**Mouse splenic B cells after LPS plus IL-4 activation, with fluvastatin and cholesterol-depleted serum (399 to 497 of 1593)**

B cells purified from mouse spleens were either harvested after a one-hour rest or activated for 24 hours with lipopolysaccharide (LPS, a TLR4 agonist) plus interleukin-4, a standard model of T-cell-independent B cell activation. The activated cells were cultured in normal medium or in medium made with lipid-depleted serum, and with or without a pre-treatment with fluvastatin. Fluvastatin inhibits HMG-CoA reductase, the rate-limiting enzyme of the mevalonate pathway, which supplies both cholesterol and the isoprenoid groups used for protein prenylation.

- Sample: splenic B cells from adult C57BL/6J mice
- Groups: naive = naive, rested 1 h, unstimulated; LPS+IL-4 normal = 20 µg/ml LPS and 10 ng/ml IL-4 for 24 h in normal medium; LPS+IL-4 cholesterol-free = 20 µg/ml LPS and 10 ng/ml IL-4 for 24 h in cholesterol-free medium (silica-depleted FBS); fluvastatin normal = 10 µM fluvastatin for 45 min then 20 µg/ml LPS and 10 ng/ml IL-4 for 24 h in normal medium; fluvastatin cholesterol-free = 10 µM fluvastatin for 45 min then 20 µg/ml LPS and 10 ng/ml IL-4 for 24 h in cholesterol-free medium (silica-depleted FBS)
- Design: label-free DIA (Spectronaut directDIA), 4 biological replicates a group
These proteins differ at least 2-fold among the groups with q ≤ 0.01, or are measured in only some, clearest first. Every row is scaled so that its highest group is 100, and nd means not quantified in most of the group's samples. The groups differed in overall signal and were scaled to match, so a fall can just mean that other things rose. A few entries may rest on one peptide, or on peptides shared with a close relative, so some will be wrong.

- Cox16 Cytochrome c oxidase assembly protein COX16 homolog, mitochondrial [naive = 38, LPS+IL-4 normal = 82, LPS+IL-4 cholesterol-free = 100, fluvastatin normal = 81, fluvastatin cholesterol-free = 94]
- Nufip1 FMR1-interacting protein NUFIP1 [naive = 12, LPS+IL-4 normal = 87, LPS+IL-4 cholesterol-free = 100, fluvastatin normal = 73, fluvastatin cholesterol-free = 73]
- Txn2 Thioredoxin, mitochondrial [naive = 23, LPS+IL-4 normal = 100, LPS+IL-4 cholesterol-free = 81, fluvastatin normal = 68, fluvastatin cholesterol-free = 55]
- Gins1 DNA replication complex GINS protein PSF1 [naive = 22, LPS+IL-4 normal = 100, LPS+IL-4 cholesterol-free = 91, fluvastatin normal = 71, fluvastatin cholesterol-free = 43]
- Wdr36 Q3WD repeat domain 36 [naive = 38, LPS+IL-4 normal = 79, LPS+IL-4 cholesterol-free = 90, fluvastatin normal = 75, fluvastatin cholesterol-free = 100]
- Prcp Lysosomal Pro-X carboxypeptidase [naive = 100, LPS+IL-4 normal = 14, LPS+IL-4 cholesterol-free = 18, fluvastatin normal = 7, fluvastatin cholesterol-free = 39]
- Ampd3 AMP deaminase 3 [naive = 100, LPS+IL-4 normal = 33, LPS+IL-4 cholesterol-free = 18, fluvastatin normal = 37, fluvastatin cholesterol-free = 30]
- Wdr12 Ribosome biogenesis protein WDR12 [naive = 49, LPS+IL-4 normal = 85, LPS+IL-4 cholesterol-free = 100, fluvastatin normal = 81, fluvastatin cholesterol-free = 98]
- Dhps Deoxyhypusine synthase [naive = 21, LPS+IL-4 normal = 90, LPS+IL-4 cholesterol-free = 100, fluvastatin normal = 69, fluvastatin cholesterol-free = 54]
- Rnaset2a/Rnaset2b Ribonuclease T2-A [naive = 12, LPS+IL-4 normal = 74, LPS+IL-4 cholesterol-free = 79, fluvastatin normal = 100, fluvastatin cholesterol-free = 94]
- Mrm3 rRNA methyltransferase 3, mitochondrial [naive = 30, LPS+IL-4 normal = 81, LPS+IL-4 cholesterol-free = 83, fluvastatin normal = 72, fluvastatin cholesterol-free = 100]
- Fancd2 Fanconi anemia group D2 protein homolog [naive = nd, LPS+IL-4 normal = 100, LPS+IL-4 cholesterol-free = 84, fluvastatin normal = 28, fluvastatin cholesterol-free = 9]
- Paics Bifunctional phosphoribosylaminoimidazole carboxylase/phosphoribosylaminoimidazole succinocarboxamide synthetase [naive = 39, LPS+IL-4 normal = 97, LPS+IL-4 cholesterol-free = 100, fluvastatin normal = 86, fluvastatin cholesterol-free = 84]
- Nsun5 28S rRNA (cytosine-C(5))-methyltransferase [naive = 40, LPS+IL-4 normal = 85, LPS+IL-4 cholesterol-free = 95, fluvastatin normal = 79, fluvastatin cholesterol-free = 100]
- Racgap1 Rac GTPase-activating protein 1 [naive = nd, LPS+IL-4 normal = 74, LPS+IL-4 cholesterol-free = 100, fluvastatin normal = 44, fluvastatin cholesterol-free = 16]
- Epsti1 Epithelial-stromal interaction protein 1 [naive = 100, LPS+IL-4 normal = 61, LPS+IL-4 cholesterol-free = 48, fluvastatin normal = 50, fluvastatin cholesterol-free = 13]
- Agpat5 1-acyl-sn-glycerol-3-phosphate acyltransferase epsilon [naive = 18, LPS+IL-4 normal = 72, LPS+IL-4 cholesterol-free = 98, fluvastatin normal = 61, fluvastatin cholesterol-free = 100]
- Itga2b Integrin alpha-IIb [naive = 100, LPS+IL-4 normal = 10, LPS+IL-4 cholesterol-free = 7, fluvastatin normal = 14, fluvastatin cholesterol-free = 17]
- Cst3 Cystatin-C [naive = 53, LPS+IL-4 normal = 26, LPS+IL-4 cholesterol-free = 24, fluvastatin normal = 39, fluvastatin cholesterol-free = 100]
- Msmo1 Methylsterol monooxygenase 1 [naive = nd, LPS+IL-4 normal = 31, LPS+IL-4 cholesterol-free = 67, fluvastatin normal = 51, fluvastatin cholesterol-free = 100]
- Abt1 Activator of basal transcription 1 [naive = 13, LPS+IL-4 normal = 86, LPS+IL-4 cholesterol-free = 89, fluvastatin normal = 88, fluvastatin cholesterol-free = 100]
- Acot7 Cytosolic acyl coenzyme A thioester hydrolase [naive = 33, LPS+IL-4 normal = 100, LPS+IL-4 cholesterol-free = 100, fluvastatin normal = 94, fluvastatin cholesterol-free = 78]
- Hectd1 E3 ubiquitin-protein ligase HECTD1 [naive = 40, LPS+IL-4 normal = 100, LPS+IL-4 cholesterol-free = 93, fluvastatin normal = 96, fluvastatin cholesterol-free = 72]
- Fry Protein furry homolog [naive = 100, LPS+IL-4 normal = 34, LPS+IL-4 cholesterol-free = 38, fluvastatin normal = 70, fluvastatin cholesterol-free = 17]
- Fdft1 Squalene synthase [naive = nd, LPS+IL-4 normal = 39, LPS+IL-4 cholesterol-free = 100, fluvastatin normal = 75, fluvastatin cholesterol-free = 92]
- Hsp90ab1 Heat shock protein HSP 90-beta [naive = 44, LPS+IL-4 normal = 100, LPS+IL-4 cholesterol-free = 100, fluvastatin normal = 89, fluvastatin cholesterol-free = 87]
- Aurkb Aurora kinase B [naive = 11, LPS+IL-4 normal = 100, LPS+IL-4 cholesterol-free = 96, fluvastatin normal = 69, fluvastatin cholesterol-free = 47]
- Mecp2 Methyl-CpG-binding protein 2 [naive = 100, LPS+IL-4 normal = 38, LPS+IL-4 cholesterol-free = 41, fluvastatin normal = 43, fluvastatin cholesterol-free = 58]
- H1-4 Histone H1.4 [naive = 100, LPS+IL-4 normal = 36, LPS+IL-4 cholesterol-free = 39, fluvastatin normal = 41, fluvastatin cholesterol-free = 49]
- Brwd1 Bromodomain and WD repeat-containing protein 1 [naive = 100, LPS+IL-4 normal = 14, LPS+IL-4 cholesterol-free = 14, fluvastatin normal = 19, fluvastatin cholesterol-free = 24]
- Ankrd17 Ankyrin repeat domain-containing protein 17 [naive = 33, LPS+IL-4 normal = 94, LPS+IL-4 cholesterol-free = 100, fluvastatin normal = 85, fluvastatin cholesterol-free = 87]
- Ltn1 E3 ubiquitin-protein ligase listerin [naive = 35, LPS+IL-4 normal = 100, LPS+IL-4 cholesterol-free = 96, fluvastatin normal = 87, fluvastatin cholesterol-free = 62]
- Lsg1 Large subunit GTPase 1 homolog [naive = 33, LPS+IL-4 normal = 84, LPS+IL-4 cholesterol-free = 100, fluvastatin normal = 81, fluvastatin cholesterol-free = 98]
- Naa20 N-alpha-acetyltransferase 20 [naive = 17, LPS+IL-4 normal = 100, LPS+IL-4 cholesterol-free = 89, fluvastatin normal = 58, fluvastatin cholesterol-free = 33]
- Rab19 Ras-related protein Rab-19 [naive = 100, LPS+IL-4 normal = 30, LPS+IL-4 cholesterol-free = 25, fluvastatin normal = 28, fluvastatin cholesterol-free = 29]
- Rrp12 RRP12-like protein [naive = 41, LPS+IL-4 normal = 87, LPS+IL-4 cholesterol-free = 100, fluvastatin normal = 81, fluvastatin cholesterol-free = 100]
- Znf512 Zinc finger protein 512 [naive = 100, LPS+IL-4 normal = 45, LPS+IL-4 cholesterol-free = 38, fluvastatin normal = 52, fluvastatin cholesterol-free = 59]
- Gnl3l Guanine nucleotide-binding protein-like 3-like protein [naive = 41, LPS+IL-4 normal = 88, LPS+IL-4 cholesterol-free = 100, fluvastatin normal = 76, fluvastatin cholesterol-free = 85]
- Alcam CD166 antigen [naive = 22, LPS+IL-4 normal = 50, LPS+IL-4 cholesterol-free = 65, fluvastatin normal = 74, fluvastatin cholesterol-free = 100]
- Map2k6 Dual specificity mitogen-activated protein kinase kinase 6 [naive = 100, LPS+IL-4 normal = 33, LPS+IL-4 cholesterol-free = 31, fluvastatin normal = 37, fluvastatin cholesterol-free = 30]
- Rilpl2 RILP-like protein 2 [naive = 28, LPS+IL-4 normal = 98, LPS+IL-4 cholesterol-free = 100, fluvastatin normal = 74, fluvastatin cholesterol-free = 92]
- Rrp15 RRP15-like protein [naive = 28, LPS+IL-4 normal = 73, LPS+IL-4 cholesterol-free = 77, fluvastatin normal = 64, fluvastatin cholesterol-free = 100]
- Fxr2 RNA-binding protein FXR2 [naive = 36, LPS+IL-4 normal = 75, LPS+IL-4 cholesterol-free = 86, fluvastatin normal = 79, fluvastatin cholesterol-free = 100]
- Gaa Lysosomal alpha-glucosidase [naive = 8, LPS+IL-4 normal = 42, LPS+IL-4 cholesterol-free = 56, fluvastatin normal = 100, fluvastatin cholesterol-free = 38]
- Clic4 Chloride intracellular channel protein 4 [naive = 41, LPS+IL-4 normal = 85, LPS+IL-4 cholesterol-free = 83, fluvastatin normal = 100, fluvastatin cholesterol-free = 84]
- Ddx24 ATP-dependent RNA helicase DDX24 [naive = 40, LPS+IL-4 normal = 91, LPS+IL-4 cholesterol-free = 100, fluvastatin normal = 74, fluvastatin cholesterol-free = 85]
- Trpc4/Trpc5 Short transient receptor potential channel 4 [naive = 100, LPS+IL-4 normal = nd, LPS+IL-4 cholesterol-free = nd, fluvastatin normal = nd, fluvastatin cholesterol-free = 26]
- Setdb2 Histone-lysine N-methyltransferase SETDB2 [naive = 100, LPS+IL-4 normal = 26, LPS+IL-4 cholesterol-free = 31, fluvastatin normal = 25, fluvastatin cholesterol-free = 31]
- Cdk1 Cyclin-dependent kinase 1 [naive = 14, LPS+IL-4 normal = 100, LPS+IL-4 cholesterol-free = 93, fluvastatin normal = 67, fluvastatin cholesterol-free = 17]
- Mcmbp Mini-chromosome maintenance complex-binding protein [naive = 40, LPS+IL-4 normal = 100, LPS+IL-4 cholesterol-free = 96, fluvastatin normal = 89, fluvastatin cholesterol-free = 74]
- Tpt1 Translationally-controlled tumor protein [naive = 40, LPS+IL-4 normal = 100, LPS+IL-4 cholesterol-free = 85, fluvastatin normal = 76, fluvastatin cholesterol-free = 87]
- Rlim E3 ubiquitin-protein ligase RLIM [naive = 21, LPS+IL-4 normal = 84, LPS+IL-4 cholesterol-free = 100, fluvastatin normal = 72, fluvastatin cholesterol-free = 57]
- Il17ra Interleukin-17 receptor A [naive = 19, LPS+IL-4 normal = 52, LPS+IL-4 cholesterol-free = 64, fluvastatin normal = 68, fluvastatin cholesterol-free = 100]
- Gins4 DNA replication complex GINS protein SLD5 [naive = 26, LPS+IL-4 normal = 100, LPS+IL-4 cholesterol-free = 100, fluvastatin normal = 78, fluvastatin cholesterol-free = 44]
- Itgav Integrin alpha-V [naive = 14, LPS+IL-4 normal = 85, LPS+IL-4 cholesterol-free = 98, fluvastatin normal = 56, fluvastatin cholesterol-free = 100]
- Itgal Integrin alpha-L [naive = 48, LPS+IL-4 normal = 73, LPS+IL-4 cholesterol-free = 79, fluvastatin normal = 75, fluvastatin cholesterol-free = 100]
- Nol6 Nucleolar protein 6 [naive = 38, LPS+IL-4 normal = 80, LPS+IL-4 cholesterol-free = 94, fluvastatin normal = 80, fluvastatin cholesterol-free = 100]
- Cdc6 Cell division control protein 6 homolog [naive = nd, LPS+IL-4 normal = 88, LPS+IL-4 cholesterol-free = 100, fluvastatin normal = 18, fluvastatin cholesterol-free = 19]
- Tmem71 Transmembrane protein 71 [naive = 100, LPS+IL-4 normal = nd, LPS+IL-4 cholesterol-free = nd, fluvastatin normal = 11, fluvastatin cholesterol-free = nd]
- Prmt7 Protein arginine N-methyltransferase 7 [naive = 24, LPS+IL-4 normal = 94, LPS+IL-4 cholesterol-free = 100, fluvastatin normal = 95, fluvastatin cholesterol-free = 63]
- Ncaph Condensin complex subunit 2 [naive = 42, LPS+IL-4 normal = 100, LPS+IL-4 cholesterol-free = 89, fluvastatin normal = 59, fluvastatin cholesterol-free = 33]
- Aamp J3Angio-associated migratory protein [naive = 38, LPS+IL-4 normal = 100, LPS+IL-4 cholesterol-free = 96, fluvastatin normal = 96, fluvastatin cholesterol-free = 85]
- Sord Sorbitol dehydrogenase [naive = 100, LPS+IL-4 normal = 36, LPS+IL-4 cholesterol-free = 38, fluvastatin normal = 38, fluvastatin cholesterol-free = 32]
- Rpsa Small ribosomal subunit protein uS2 [naive = 35, LPS+IL-4 normal = 100, LPS+IL-4 cholesterol-free = 86, fluvastatin normal = 64, fluvastatin cholesterol-free = 52]
- Prmt5 Protein arginine N-methyltransferase 5 [naive = 39, LPS+IL-4 normal = 95, LPS+IL-4 cholesterol-free = 100, fluvastatin normal = 85, fluvastatin cholesterol-free = 84]
- Fas Tumor necrosis factor receptor superfamily member 6 [naive = nd, LPS+IL-4 normal = 6, LPS+IL-4 cholesterol-free = 100, fluvastatin normal = 10, fluvastatin cholesterol-free = 13]
- Ifi211 Interferon-activable protein 211 [naive = 100, LPS+IL-4 normal = 41, LPS+IL-4 cholesterol-free = 37, fluvastatin normal = 40, fluvastatin cholesterol-free = 45]
- Ublcp1 Ubiquitin-like domain-containing CTD phosphatase 1 [naive = 100, LPS+IL-4 normal = 41, LPS+IL-4 cholesterol-free = 37, fluvastatin normal = 43, fluvastatin cholesterol-free = 41]
- Tle3 Transducin-like enhancer protein 3 [naive = 100, LPS+IL-4 normal = 63, LPS+IL-4 cholesterol-free = 51, fluvastatin normal = 55, fluvastatin cholesterol-free = 35]
- Utp3 Something about silencing protein 10 [naive = 41, LPS+IL-4 normal = 82, LPS+IL-4 cholesterol-free = 92, fluvastatin normal = 79, fluvastatin cholesterol-free = 100]
- Gspt1 Eukaryotic peptide chain release factor GTP-binding subunit ERF3A [naive = 39, LPS+IL-4 normal = 93, LPS+IL-4 cholesterol-free = 86, fluvastatin normal = 99, fluvastatin cholesterol-free = 100]
- Q3TEI4 Uncharacterized protein C15orf39 homolog [naive = 22, LPS+IL-4 normal = 100, LPS+IL-4 cholesterol-free = 80, fluvastatin normal = 43, fluvastatin cholesterol-free = 50]
- Lyz1 Lysozyme C-1 [naive = 51, LPS+IL-4 normal = 18, LPS+IL-4 cholesterol-free = 25, fluvastatin normal = 23, fluvastatin cholesterol-free = 100]
- Eif3i Eukaryotic translation initiation factor 3 subunit I [naive = 42, LPS+IL-4 normal = 97, LPS+IL-4 cholesterol-free = 100, fluvastatin normal = 88, fluvastatin cholesterol-free = 80]
- Ndfip1 NEDD4 family-interacting protein 1 [naive = nd, LPS+IL-4 normal = 34, LPS+IL-4 cholesterol-free = 25, fluvastatin normal = 81, fluvastatin cholesterol-free = 100]
- Gfpt1 Glutamine--fructose-6-phosphate aminotransferase [isomerizing] 1 [naive = 44, LPS+IL-4 normal = 95, LPS+IL-4 cholesterol-free = 100, fluvastatin normal = 90, fluvastatin cholesterol-free = 86]
- Gimap7 Q8GTPase, IMAP family member 7 [naive = 100, LPS+IL-4 normal = 44, LPS+IL-4 cholesterol-free = 40, fluvastatin normal = 50, fluvastatin cholesterol-free = 43]
- Eif3l Eukaryotic translation initiation factor 3 subunit L [naive = 47, LPS+IL-4 normal = 98, LPS+IL-4 cholesterol-free = 100, fluvastatin normal = 83, fluvastatin cholesterol-free = 79]
- Wdr46 WD repeat-containing protein 46 [naive = 44, LPS+IL-4 normal = 70, LPS+IL-4 cholesterol-free = 79, fluvastatin normal = 71, fluvastatin cholesterol-free = 100]
- Wdhd1 WD repeat and HMG-box DNA-binding protein 1 [naive = 20, LPS+IL-4 normal = 98, LPS+IL-4 cholesterol-free = 100, fluvastatin normal = 66, fluvastatin cholesterol-free = 44]
- Atp13a3 Polyamine-transporting ATPase 13A3 [naive = 12, LPS+IL-4 normal = 85, LPS+IL-4 cholesterol-free = 100, fluvastatin normal = 56, fluvastatin cholesterol-free = 95]
- Rrp9 U3 small nucleolar RNA-interacting protein 2 [naive = 44, LPS+IL-4 normal = 74, LPS+IL-4 cholesterol-free = 91, fluvastatin normal = 71, fluvastatin cholesterol-free = 100]
- Psap Prosaposin [naive = 43, LPS+IL-4 normal = 44, LPS+IL-4 cholesterol-free = 31, fluvastatin normal = 61, fluvastatin cholesterol-free = 100]
- Gpn1 GPN-loop GTPase 1 [naive = 37, LPS+IL-4 normal = 100, LPS+IL-4 cholesterol-free = 96, fluvastatin normal = 88, fluvastatin cholesterol-free = 80]
- Rnf8 E3 ubiquitin-protein ligase RNF8 [naive = 14, LPS+IL-4 normal = 58, LPS+IL-4 cholesterol-free = 100, fluvastatin normal = 39, fluvastatin cholesterol-free = 50]
- Limd2 LIM domain-containing protein 2 [naive = 100, LPS+IL-4 normal = 54, LPS+IL-4 cholesterol-free = 43, fluvastatin normal = 52, fluvastatin cholesterol-free = 40]
- Dusp11 RNA/RNP complex-1-interacting phosphatase [naive = 26, LPS+IL-4 normal = 69, LPS+IL-4 cholesterol-free = 100, fluvastatin normal = 66, fluvastatin cholesterol-free = 60]
- Grsf1 G-rich sequence factor 1 [naive = 37, LPS+IL-4 normal = 92, LPS+IL-4 cholesterol-free = 100, fluvastatin normal = 77, fluvastatin cholesterol-free = 91]
- Niban3 D3Niban apoptosis regulator 3 [naive = 34, LPS+IL-4 normal = 81, LPS+IL-4 cholesterol-free = 73, fluvastatin normal = 100, fluvastatin cholesterol-free = 78]
- Usp10 Ubiquitin carboxyl-terminal hydrolase 10 [naive = 37, LPS+IL-4 normal = 97, LPS+IL-4 cholesterol-free = 100, fluvastatin normal = 83, fluvastatin cholesterol-free = 82]
- Tubb1 Tubulin beta-1 chain [naive = 100, LPS+IL-4 normal = 12, LPS+IL-4 cholesterol-free = nd, fluvastatin normal = 8, fluvastatin cholesterol-free = 22]
- Jmjd6 Bifunctional arginine demethylase and lysyl-hydroxylase JMJD6 [naive = 39, LPS+IL-4 normal = 92, LPS+IL-4 cholesterol-free = 100, fluvastatin normal = 74, fluvastatin cholesterol-free = 74]
- Wdr77 Methylosome protein WDR77 [naive = 32, LPS+IL-4 normal = 96, LPS+IL-4 cholesterol-free = 100, fluvastatin normal = 86, fluvastatin cholesterol-free = 74]
- Stk10 Serine/threonine-protein kinase 10 [naive = 100, LPS+IL-4 normal = 53, LPS+IL-4 cholesterol-free = 47, fluvastatin normal = 64, fluvastatin cholesterol-free = 52]
- Mapre2 Microtubule-associated protein RP/EB family member 2 [naive = 32, LPS+IL-4 normal = 100, LPS+IL-4 cholesterol-free = 96, fluvastatin normal = 85, fluvastatin cholesterol-free = 67]
- Pyroxd1 Pyridine nucleotide-disulfide oxidoreductase domain-containing protein 1 [naive = 29, LPS+IL-4 normal = 100, LPS+IL-4 cholesterol-free = 95, fluvastatin normal = 88, fluvastatin cholesterol-free = 73]
- Nat10 RNA cytidine acetyltransferase [naive = 42, LPS+IL-4 normal = 74, LPS+IL-4 cholesterol-free = 90, fluvastatin normal = 75, fluvastatin cholesterol-free = 100]
- Vrk3 Serine/threonine-protein kinase VRK3 [naive = 100, LPS+IL-4 normal = 40, LPS+IL-4 cholesterol-free = 41, fluvastatin normal = 49, fluvastatin cholesterol-free = 56]
- Nol8 Nucleolar protein 8 [naive = 39, LPS+IL-4 normal = 74, LPS+IL-4 cholesterol-free = 86, fluvastatin normal = 75, fluvastatin cholesterol-free = 100]